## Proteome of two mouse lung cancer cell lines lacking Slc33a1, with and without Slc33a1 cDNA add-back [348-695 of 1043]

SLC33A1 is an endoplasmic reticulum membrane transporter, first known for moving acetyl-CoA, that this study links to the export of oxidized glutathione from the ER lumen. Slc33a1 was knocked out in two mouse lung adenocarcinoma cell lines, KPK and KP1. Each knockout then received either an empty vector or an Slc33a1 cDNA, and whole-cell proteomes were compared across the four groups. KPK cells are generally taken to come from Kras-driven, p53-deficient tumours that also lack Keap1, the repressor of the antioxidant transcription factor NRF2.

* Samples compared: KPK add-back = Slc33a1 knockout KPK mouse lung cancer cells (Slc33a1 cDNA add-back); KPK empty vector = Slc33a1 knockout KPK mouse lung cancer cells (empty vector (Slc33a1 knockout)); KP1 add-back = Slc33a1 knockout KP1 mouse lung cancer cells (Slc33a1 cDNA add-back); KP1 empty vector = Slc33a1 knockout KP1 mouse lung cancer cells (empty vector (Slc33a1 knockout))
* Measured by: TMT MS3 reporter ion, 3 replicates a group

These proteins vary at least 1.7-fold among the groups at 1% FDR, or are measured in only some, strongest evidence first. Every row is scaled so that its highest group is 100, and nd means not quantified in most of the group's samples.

gene	accession	KPK add-back	KPK empty vector	KP1 add-back	KP1 empty vector
Tpm2	P58774	67	100	33	40
Kif16b	A0A1D5RMD4	43	40	100	92
Itm2b	O89051	69	46	91	100
Cldn6	Q9Z262	53	41	100	99
Stip1	Q60864	100	87	40	38
Ube2h	P62257	100	92	47	49
Pelp1	Q9DBD5	66	44	100	93
Crbn	Q8C7D2	100	97	60	43
Gmps	Q3THK7	95	100	54	50
Yars	A2A7S7	67	100	45	55
Anxa6	P14824	41	30	63	100
Fam177a1	Q8BR63	43	59	78	100
Esyt1	Q3U7R1	78	100	49	55
P4ha2	Q5SX75	67	44	100	81
Cdh6	P97326	64	42	100	90
Psma4	Q9R1P0	100	76	42	37
Ctdp1	Q7TSG2	100	98	48	47
Drg2	Q9QXB9	83	100	49	43
Nat10	Q8K224	45	39	98	100
Snx21	Q3UR97	42	40	100	81
Niban2	Q8R1F1	100	91	50	57
Usp15	Q8R5H1	100	98	46	48
Tuba4a	A0A0A0MQA5	100	100	50	47
Gmfb	A0A2I3BPS1	100	93	52	51
Snrnp40	Q6PE01	66	41	100	65
Fam20b	Q8VCS3	51	35	100	90
Osbpl3	D3YTT6	45	57	90	100
Rpa1	Q5SWN2	100	79	53	47
Hspa4l	P48722	100	75	55	46
Smtn	D3Z3Q3	50	28	100	70
Nampt	Q99KQ4	91	100	48	45
Pgk1	P09411	100	95	39	42
Mcfd2	Q8K5B2	36	76	86	100
Impdh2	P24547	100	96	46	41
Farp1	F8VPU2	50	38	100	87
Bcar1	Q61140	100	88	48	43
Ppp1r2	Q9DCL8	82	100	40	40
Gusb	P12265	65	37	100	81
Ddr1	Q03146	44	47	61	100
Smarcc1	P97496	68	50	100	86
Bcam	Q9R069	100	65	42	45
Shmt2	Q9CZN7	61	100	48	58
Lrrc1	Q80VQ1	52	49	100	99
Pon3	Q62087	44	70	77	100
Ttll12	Q3UDE2	100	97	47	48
Myg1	Q9JK81	100	95	38	38
Nsd2	Q8BVE8	46	33	100	91
Cul2	Q9D4H8	95	100	57	47
Sar1b	Q9CQC9	82	100	47	50
Nsdhl	Q9R1J0	68	49	100	81
Adpgk	A0A1L1SSF2	51	46	89	100
Poglut1	Q8BYB9	63	42	100	95
Fasn	P19096	100	75	70	44
Wdr55	Q9CX97	100	90	47	51
Glrx3	Q9CQM9	99	100	46	53
Myo1c	Q9WTI7	41	46	100	90
Calu	Q6XLQ8	49	76	91	100
Dhcr24	Q8VCH6	76	43	100	77
Ppid	Q9CR16	98	100	43	43
Ppm1g	Q61074	100	97	59	48
Myl12a	Q6ZWQ9	100	91	50	42
Npm3	Q9CPP0	86	100	47	45
Acot13	Q9CQR4	47	78	80	100
Mphosph10	Q810V0	100	99	48	49
Kpna2	P52293	100	66	55	46
Ppp1r14b	A0A494BB30	100	94	31	35
Cluh	A0A0R4J140	100	93	59	49
Rida	P52760	100	87	38	50
Wdhd1	A0A2K6EDP7	100	63	54	46
Bub1b	Q9Z1S0	100	72	52	41
Hdac1	O09106	73	50	100	91
Pwp1	Q99LL5	100	78	67	41
Coa7	Q921H9	49	57	89	100
Cd276	Q8VE98	46	40	100	100
S100a6	P14069	100	100	40	45
Uba3	Q8C878	91	100	49	49
Txn	P10639	100	98	42	42
Sin3a	Q60520	57	50	100	93
Prps1l3	G3UXL2	100	100	57	47
Acot2	Q9QYR9	50	100	55	56
Arl8a	Q8VEH3	44	58	93	100
2200002D01Rik	Q9D809	100	93	38	39
Isyna1	Q9JHU9	100	98	45	43
Grn	Q3U9N4	47	50	81	100
Ints4	Q8CIM8	68	43	100	83
Abcc5	Q9R1X5	89	100	42	53
Epb41l5	Q8BGS1	46	43	100	86
Lonp1	Q8CGK3	63	100	53	56
Ptgr2	Q8VDQ1	84	100	41	34
Trmt6	Q8CE96	89	100	48	50
Rela	Q04207	97	100	45	43
Cand1	Q6ZQ38	97	100	46	47
Nsun2	Q1HFZ0	99	100	60	48
Spr	Q91XH5	82	100	42	48
Ak3	Q9WTP7	93	100	46	53
Itga2	Q62469	100	38	58	50
Capns1	O88456	86	100	42	57
Ipo7	Q9EPL8	100	89	50	47
Rrp1b	Q91YK2	54	38	100	80
Ywhaz	P63101	100	83	48	48
Ncor2	F8VQL9	41	36	100	95
Rbm26	Q6NZN0	70	50	100	99
Dync1h1	Q9JHU4	76	100	50	50
Tex10	Q3URQ0	65	49	100	91
Adprh	P54923	88	100	40	44
Ints1	A0A0G2JH17	65	45	89	100
Shoc2	O88520	58	51	100	96
Psme3	P61290	100	88	43	45
Alad	P10518	100	57	32	40
Ist1	Q9CX00	94	100	49	45
Fads2	Q9Z0R9	79	48	96	100
Ifngr1	P15261	77	100	45	59
Mttp	O08601	45	69	90	100
Tubb4b	P68372	100	96	52	49
Kti12	Q9D1R2	100	87	41	49
Selenos	Q9BCZ4	56	100	39	65
Sumf2	Q8BPG6	54	33	90	100
Prpf6	Q91YR7	64	52	100	90
Hsp90aa1	P07901	95	100	47	45
Magt1	A2ADH1	70	51	100	100
Znf622	Q91VY9	86	100	53	42
Coro1c	Q9WUM4	54	55	97	100
Lpcat1	Q3TFD2	52	40	100	65
Suds3	A0A0R4J243	58	46	100	88
Filip1l	E0CYH7	41	50	100	96
Sub1	P11031	98	100	51	53
Rab11fip5	A0A0N4SW73	51	64	85	100
Nup160	Q9Z0W3	77	49	100	89
Chka	O54804	87	100	45	47
Entpd5	Q3TQC7	73	100	42	35
Slc25a3	G5E902	82	100	54	58
Acly	Q91V92	100	98	63	44
Mvp	E9Q3X0	100	76	48	44
Csf1	P07141	42	55	63	100
Tpm3	P21107	63	45	95	100
Ube2s	A0A0U1RQ37	100	94	52	38
Maoa	Q64133	52	100	52	61
Dctn3	Q9Z0Y1	88	100	46	51
Nae1	Q8VBW6	99	100	47	46
Poglut2	Q9JHP7	70	46	100	100
Trmt1	Q3TX08	98	100	56	49
Dcps	Q9DAR7	93	100	45	44
Uba1	Q02053	93	100	43	42
Nup85	Q8R480	84	51	100	88
Ric8a	Q3TIR3	88	100	44	43
Tmem120a	Q8C1E7	50	61	88	100
Ciao2b	Q9D187	85	100	47	46
Tsr1	Q5SWD9	100	94	53	46
Plod3	Q9R0E1	57	53	95	100
Itpr3	P70227	45	52	95	100
Supt5h	O55201	100	82	54	50
Cavin2	Q63918	47	68	86	100
Map2k4	P47809	95	100	48	52
Med4	Q9CQA5	81	49	100	90
Prdx4	O08807	49	47	93	100
Ddb1	Q3U1J4	100	93	50	50
Hsp90ab1	P11499	100	92	54	50
Lyar	Q08288	41	42	100	84
Nup98	A0A1B0GSX7	70	53	100	88
Atad1	Q9D5T0	100	94	58	52
Sdf2	A0A0R4IZW9	49	63	98	100
Map2k1	P31938	98	100	54	49
Ube2o	Q6ZPJ3	100	95	47	44
Nans	Q99J77	94	100	45	50
Tpd52	F8WHQ1	100	100	41	40
Galk1	Q9R0N0	100	84	51	49
Cars1	Q9ER72	75	100	45	56
Nadk2	Q8C5H8	100	76	53	50
Fn1	A0A087WR50	33	39	96	100
Nup58	Q8R332	70	52	100	100
Sh3glb1	A0A0G2JEC4	85	100	50	48
Nme1	P15532	100	96	38	52
Cald1	E9QA15	50	64	92	100
Tpi1	P17751	100	85	46	47
Fen1	Q91Z50	100	88	54	59
Psme4	Q5SSW2	100	97	51	52
Rrm1	P07742	100	58	52	46
Zwint	Q9CQU5	100	89	53	54
Dnm1l	Q8K1M6	84	100	52	44
Tjp1	B9EHJ3	100	88	48	46
Acsl3	Q9CZW4	86	53	100	92
Mfsd10	Q9D2V8	52	50	86	100
Igbp1	Q61249	77	100	42	45
Nt5c3a	Q9D020	100	94	62	51
Rab3b	Q9CZT8	83	100	41	38
Tuba1a	P68369	89	100	51	50
Vps72	Q62481	53	39	92	100
Nipsnap1	O55125	59	45	100	90
Atxn10	P28658	100	81	45	46
Tgoln2	Q62314	38	100	47	63
Acp1	Q561M1	89	100	43	48
Plgrkt	Q9D3P8	100	86	53	53
Snx6	Q6P8X1	83	100	51	54
Prdx6	O08709	100	97	47	53
Atic	Q9CWJ9	100	94	44	44
Tpt1	P63028	100	64	46	42
Prp4k	Q61136	42	39	100	66
Anp32e	P97822	100	80	38	37
Apobr	Q8VBT6	83	48	100	80
Ankrd1	Q9CR42	100	97	58	39
Iars2	Q8BIJ6	57	58	89	100
Cdkn2b	P55271	100	85	48	49
Heatr6	Q6P1G0	100	86	51	47
Tmub1	A0A571BDL1	47	57	89	100
Lig1	Q3U4X8	100	69	67	50
Uba5	Q8VE47	80	100	44	51
Ctsc	P97821	51	39	83	100
Ghitm	Q91VC9	82	100	47	53
Ostf1	Q62422	78	100	42	35
Pfkl	P12382	100	88	66	50
Pbdc1	Q9D0B6	100	92	50	50
Mark2	A0A0R4J0B1	84	100	44	48
Dync1li1	Q8R1Q8	65	100	52	48
Sh3bp4	Q921I6	49	53	92	100
Glod4	Q9CPV4	100	95	46	53
Bod1l	E9Q6J5	57	54	100	92
Med21	Q9CQ39	79	50	100	92
Stx2	Q00262	44	56	81	100
Tor1aip1	Q921T2	54	56	86	100
Zmym4	A2A791	62	43	100	77
Tubb5	P99024	88	100	51	51
Vps37c	Q8R105	86	100	42	50
Pwp2	Q8BU03	86	100	59	51
Glo1	Q9CPU0	82	100	45	41
Anxa3	O35639	80	100	41	46
Aatf	Q9JKX4	61	39	87	100
Lgals9	G3X9T7	84	100	56	46
Gsn	P13020	69	100	41	48
Usp5	P56399	99	100	48	48
Aspscr1	Q8VBT9	96	100	48	51
Ufm1	P61961	90	100	44	64
Pbrm1	F8VQD1	43	35	100	81
Impa1	O55023	100	93	49	52
Nudcd1	Q6PIP5	100	86	43	45
Cdc37	Q61081	100	85	54	50
Gm20390	E9PZF0	91	100	44	47
Cdk1	P11440	100	90	63	52
Ptpra	Q91V35	51	55	76	100
Gspt1	Q8R050	88	100	59	53
Dhcr7	A0A140LIT2	64	46	100	95
Msh2	P43247	100	71	63	51
Pitpna	J3QPW1	100	94	50	56
Pfdn5	Q9WU28	100	95	55	50
Ifi204	P0DOV2	52	57	68	100
Nsmce3	Q9CPR8	74	49	100	92
Sqstm1	Q64337	56	100	63	80
Pfkp	Q8C605	68	100	51	44
Foxk2	Q3UCQ1	60	42	100	73
Tmsb4x	P20065	100	91	39	39
Idh1	O88844	100	93	51	52
Pigs	Q6PD26	64	41	86	100
Oxr1	E9Q0A7	100	72	58	53
Actr1b	Q8R5C5	94	100	70	53
Srebf2	Q3U1N2	80	46	100	86
Nup54	Q8BTS4	72	57	100	99
Ube2g1	P62254	100	86	41	50
Mtap	Q9CQ65	100	89	51	54
Rab35	Q6PHN9	54	61	93	100
Txnl1	A0A498WGD8	100	94	51	55
Asah1	Q9WV54	47	46	81	100
Capn2	O08529	81	100	60	52
Tor1aip2	Q8BYU6	44	59	84	100
Ext2	P70428	54	55	100	100
Uxs1	Q91XL3	60	44	100	83
Aldh9a1	Q9JLJ2	71	100	50	58
Chst14	Q80V53	63	47	94	100
Cmss1	Q9CZT6	76	100	41	44
Vps51	Q3UVL4	86	100	58	49
Ufl1	Q8CCJ3	52	75	81	100
Slc35b2	Q91ZN5	50	62	79	100
Cul4b	A2A432	100	100	63	57
Anp32a	O35381	100	91	48	45
Cdk4	P30285	100	84	46	45
Sec31a	Q3UPL0	84	100	53	52
Gna13	P27601	52	54	90	100
Pgap1	Q3UUQ7	100	51	55	54
Zmynd8	A2A484	63	45	100	94
Dnajb12	Q8C4C9	83	50	100	82
Golim4	D3YVW2	43	82	71	100
Csrp1	P97315	63	100	53	47
Slc38a10	J3QNE8	56	67	94	100
Dbi	Q4VWZ5	100	96	36	50
Slc7a1	Q09143	49	95	55	100
Acadl	A0A0R4J083	57	62	93	100
Bola2	Q8BGS2	100	96	48	50
Tbc1d8b	A3KGB4	100	74	55	40
Fkbp7	O54998	52	44	100	80
Flot1	O08917	44	48	80	100
Tst	P52196	100	48	45	45
Dctn4	Q8CBY8	100	98	69	56
Fkbp4	P30416	100	100	55	52
Hsd17b7	O88736	44	61	100	90
Papola	Q61183	100	69	60	46
Mettl16	Q5SW15	100	89	56	51
Dctn1	E9Q586	85	100	54	53
Ctsz	Q9WUU7	55	43	100	93
Aak1	Q3UHJ0	74	100	50	57
Gtf2i	Q9ESZ8	60	54	98	100
Plpbp	A0A1B0GRP7	100	96	51	64
Itpr1	P11881	54	42	100	67
Pea15	Q62048	83	100	45	51
Hnrnpr	Q8VHM5	63	52	100	95
Brd8	D3YZC8	56	47	100	78
Pck2	A0A0R4J0G0	57	100	54	89
Gapvd1	Q6PAR5	80	100	53	53
Itpa	Q9D892	100	95	52	50
Mcmbp	Q8R3C0	100	80	59	52
Slc38a2	Q8CFE6	53	45	88	100
Cnpy4	Q8BQ47	55	42	97	100
Bcl7b	Q921K9	55	51	100	100
Metap2	Q3UI33	70	100	57	56
Ppp2r5d	Q7TNL5	88	100	44	50
Methig1	Q76I26	95	100	41	51
Pfdn4	Q3UWL8	100	88	49	49
Sap130	J3QNK5	65	53	100	91
Snap23	Q9D3L3	47	53	85	100
Fgd3	Q3TNB8	55	100	50	48
Irgm1	Q60766	53	85	100	93
Rpa3	Q9CQ71	100	75	49	51
Pds5b	Q4VA53	61	57	98	100
Naa15	G3X8Y3	100	93	61	58
Ints2	Q80UK8	85	48	86	100
Uggt1	Q6P5E4	53	58	84	100
Atl2	Q6PA06	55	63	96	100
Prkcd	P28867	52	57	100	94
Klc2	Q91YS4	97	100	59	50
Gins2	Q9D600	100	80	41	39
Plin2	P43883	88	43	100	60
Pdia6	Q3TML0	49	74	78	100
Mgat4b	Q812F8	58	55	85	100
Hspa1b	P17879	100	52	54	49
Sap18	E9Q317	54	47	100	66
Aldoa	A6ZI44	100	97	48	48
Nrd1	A2A9Q2	98	100	52	56
Slc12a2	E9QM38	93	56	100	99
Utp14a	Q640M1	86	100	55	41
Mgat1	P27808	70	48	100	92
Tnfrsf12a	Q9CR75	46	52	93	100
Msh6	P54276	100	76	63	51
Efnb2	P52800	67	100	50	66
Nup133	Q8R0G9	82	54	100	87
Pcna	P17918	100	81	60	57
Htatip2	Q3U816	100	93	56	42
Rpe	B2KGF0	84	100	42	48
Fdps	Q920E5	100	99	55	50
Etf1	Q8BWY3	90	100	62	57
Pfn1	P62962	100	94	49	51
Ube2m	P61082	100	99	64	57